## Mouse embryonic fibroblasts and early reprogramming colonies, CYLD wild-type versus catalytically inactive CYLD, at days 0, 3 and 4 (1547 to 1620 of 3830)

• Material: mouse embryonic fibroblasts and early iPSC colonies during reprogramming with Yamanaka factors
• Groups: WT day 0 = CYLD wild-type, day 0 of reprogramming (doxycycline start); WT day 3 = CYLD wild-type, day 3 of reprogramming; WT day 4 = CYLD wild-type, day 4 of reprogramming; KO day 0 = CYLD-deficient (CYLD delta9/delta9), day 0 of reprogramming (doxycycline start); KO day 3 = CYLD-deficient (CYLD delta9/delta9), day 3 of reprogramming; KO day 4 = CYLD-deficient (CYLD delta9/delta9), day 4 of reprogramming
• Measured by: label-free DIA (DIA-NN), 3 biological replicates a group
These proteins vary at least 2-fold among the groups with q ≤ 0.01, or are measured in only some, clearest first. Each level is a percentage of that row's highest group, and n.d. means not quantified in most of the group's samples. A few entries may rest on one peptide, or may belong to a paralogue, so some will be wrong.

| Symbol | Description | WT day 0 | WT day 3 | WT day 4 | KO day 0 | KO day 3 | KO day 4 |
| --- | --- | --- | --- | --- | --- | --- | --- |
| Leprot | Leptin receptor gene-related protein | 83 | 28 | 41 | 100 | 67 | 57 |
| Lig1 | DNA ligase 1 | 57 | 100 | 69 | 29 | 41 | 59 |
| Anln | Anillin | 100 | 56 | 47 | 75 | 32 | 38 |
| Gnaq | Guanine nucleotide-binding protein G(q) subunit alpha | 73 | 35 | 43 | 100 | 59 | 59 |
| Cybc1 | Cytochrome b-245 chaperone 1 | 57 | 35 | 39 | 100 | 70 | 71 |
| Pdss2 | All trans-polyprenyl-diphosphate synthase PDSS2 | 31 | 75 | 69 | 56 | 85 | 100 |
| Pdia3 | Protein disulfide-isomerase A3 | 64 | 40 | 41 | 100 | 69 | 64 |
| Llgl2 | LLGL scribble cell polarity complex component 2 | 15 | 47 | 100 | 19 | 13 | 30 |
| Cd81 | CD81 antigen | 57 | 22 | 34 | 100 | 81 | 74 |
| Lgals1 | Galectin-1 | 100 | 72 | 75 | 52 | 54 | 30 |
| Ppp6r3 | Serine/threonine-protein phosphatase 6 regulatory subunit 3 | 48 | 100 | 91 | 33 | 41 | 40 |
| Tyms | Thymidylate synthase | 47 | 100 | 73 | 30 | 50 | 56 |
| Msh2 | DNA mismatch repair protein Msh2 | 46 | 100 | 91 | 37 | 89 | 93 |
| Ccdc14 | Coiled-coil domain-containing protein 14 | 78 | 97 | 22 | 100 | 33 | 33 |
| Vcan | Versican core protein | 74 | 42 | 29 | 100 | 85 | 57 |
| Lcp1/Pls3 | Plastin-2 | 92 | 62 | 100 | 75 | 56 | 26 |
| Eno3 | Beta-enolase | 41 | 78 | 100 | 26 | 28 | 32 |
| Akr1a1 | Aldo-keto reductase family 1 member A1 | 53 | 84 | 100 | 31 | 43 | 35 |
| Psme3 | Proteasome activator complex subunit 3 | 33 | 100 | 95 | 39 | 52 | 53 |
| Lamb1 | Laminin subunit beta-1 | 61 | 49 | 37 | 94 | 98 | 100 |
| Psmb5 | Proteasome subunit beta type-5 | 67 | 80 | 100 | 46 | 52 | 41 |
| Cep170b | Centrosomal protein of 170 kDa protein B | 100 | 68 | 91 | 90 | 41 | 39 |
| Ugt2b1 | UDP-glucuronosyltransferase | n.d. | 100 | 93 | n.d. | 28 | n.d. |
| Diaph3 | Protein diaphanous homolog 3 | 100 | 45 | 41 | 56 | 31 | 36 |
| Actbl2 | Beta-actin-like protein 2 | 100 | 23 | 33 | 77 | 36 | 26 |
| Gmps | GMP synthase [glutamine-hydrolyzing] | 54 | 100 | 95 | 35 | 56 | 61 |
| Micos10 | MICOS complex subunit Mic10 | 13 | 85 | 56 | 80 | 75 | 100 |
| Itm2c | Integral membrane protein 2C | 25 | 17 | 17 | 100 | 41 | 31 |
| Cops5 | COP9 signalosome complex subunit 5 | 100 | 85 | 95 | 43 | 41 | 41 |
| Elp4 | Elongator complex protein 4 | 90 | 97 | 100 | 40 | 48 | 53 |
| Xpo7 | Exportin-7 | 88 | 88 | 100 | 38 | 52 | 57 |
| Cfap418 | Cilia- and flagella-associated protein 418 | 62 | 100 | 88 | 20 | 37 | 35 |
| Znf219 | Zinc finger protein 219 | 48 | 37 | 28 | 100 | 53 | 37 |
| Wdr74 | WD repeat-containing protein 74 | 43 | 70 | 68 | 50 | 88 | 100 |
| Mtcl2 | Microtubule cross-linking factor 2 | 100 | 65 | 29 | 82 | 79 | 86 |
| Nfix/Nfia | Nuclear factor 1 X-type | 100 | 41 | 31 | 75 | 42 | 53 |
| Bysl | Bystin | 45 | 93 | 92 | 55 | 90 | 100 |
| Tbcc | Tubulin-specific chaperone C | 72 | 93 | 100 | 34 | 47 | 39 |
| Fbn1/Fbn2 | Fibrillin-1 | 35 | 17 | 30 | 55 | 100 | 43 |
| Atp2a3 | Sarcoplasmic/endoplasmic reticulum calcium ATPase 3 | n.d. | 49 | 100 | n.d. | 24 | 25 |
| Nup210 | Nuclear pore membrane glycoprotein 210 | 63 | 34 | 43 | 100 | 42 | 48 |
| Cox4i1 | Cytochrome c oxidase subunit 4 isoform 1, mitochondrial | 69 | 46 | 43 | 100 | 90 | 80 |
| Vat1 | Synaptic vesicle membrane protein VAT-1 homolog | 100 | 75 | 80 | 67 | 58 | 43 |
| Tmed3 | Transmembrane emp24 domain-containing protein 3 | 77 | 26 | 39 | 100 | 64 | 47 |
| Coro1b | Coronin-1B | 65 | 68 | 100 | 48 | 49 | 39 |
| Kdr | Vascular endothelial growth factor receptor 2 | 72 | 33 | 34 | 100 | 26 | 28 |
| Tcea1 | Transcription elongation factor A protein 1 | 91 | 99 | 100 | 43 | 46 | 46 |
| Aip | AH receptor-interacting protein | 57 | 100 | 81 | 26 | 45 | 49 |
| Eml1 | Echinoderm microtubule-associated protein-like 1 | 100 | 59 | 70 | 48 | 31 | 33 |
| Lxn | Latexin | 70 | 58 | 100 | 28 | 53 | 42 |
| Slc35e1 | Solute carrier family 35 member E1 | 92 | 31 | 38 | 100 | 43 | 50 |
| Hycc1 | Hyccin | 25 | 56 | 59 | 75 | 100 | 81 |
| Mapkapk2/Mapkapk3 | MAP kinase-activated protein kinase 2 | 99 | 69 | 100 | 31 | 61 | 68 |
| Cep41 | Centrosomal protein of 41 kDa | 100 | 44 | 38 | 21 | 29 | 27 |
| Lactb2 | Endoribonuclease LACTB2 | 40 | 100 | 98 | 34 | 43 | 33 |
| Notch2 | Neurogenic locus notch homolog protein 2 | 54 | 24 | 29 | 100 | 67 | 63 |
| Nsfl1c | NSFL1 cofactor p47 | 46 | 100 | 97 | 37 | 50 | 47 |
| Myd88 | Myeloid differentiation primary response protein MyD88 | 100 | 87 | 96 | 31 | 70 | 68 |
| Dcxr | L-xylulose reductase | 100 | 78 | 98 | 38 | 73 | 78 |
| Nop58 | Nucleolar protein 58 | 40 | 62 | 56 | 67 | 84 | 100 |
| Manea | Glycoprotein endo-alpha-1,2-mannosidase | 67 | 17 | n.d. | 100 | 50 | 41 |
| Sdf2 | Stromal cell-derived factor 2 | 64 | 37 | 40 | 100 | 66 | 54 |
| Ndufa5 | NADH dehydrogenase [ubiquinone] 1 alpha subcomplex subunit 5 | 62 | 40 | 42 | 100 | 80 | 79 |
| Ube2f | NEDD8-conjugating enzyme UBE2F | 53 | 70 | 100 | 27 | 43 | 38 |
| Pip4p2 | Type 2 phosphatidylinositol 4,5-bisphosphate 4-phosphatase | 67 | 42 | 43 | 100 | 71 | 64 |
| Ddx19a | ATP-dependent RNA helicase DDX19A | 54 | 91 | 100 | 36 | 55 | 65 |
| Mrpl49 | Large ribosomal subunit protein mL49 | 26 | 45 | 51 | 53 | 85 | 100 |
| Wdr46 | WD repeat-containing protein 46 | 43 | 52 | 48 | 52 | 86 | 100 |
| Pmpca | Mitochondrial-processing peptidase subunit alpha | 37 | 56 | 63 | 62 | 100 | 99 |
| Ilf3 | Interleukin enhancer-binding factor 3 | 74 | 42 | 42 | 100 | 71 | 67 |
| Bcap31 | B-cell receptor-associated protein 31 | 62 | 34 | 37 | 100 | 66 | 62 |
| Igtp | Immunity-related GTPase family M protein 3 | n.d. | n.d. | n.d. | 100 | 66 | 19 |
| Fbxw17 | F-box and WD-40 domain protein 17 | 100 | 77 | 94 | n.d. | 23 | n.d. |
| Pld3 | 5'-3' exonuclease PLD3 | 43 | 31 | 42 | 100 | 67 | 50 |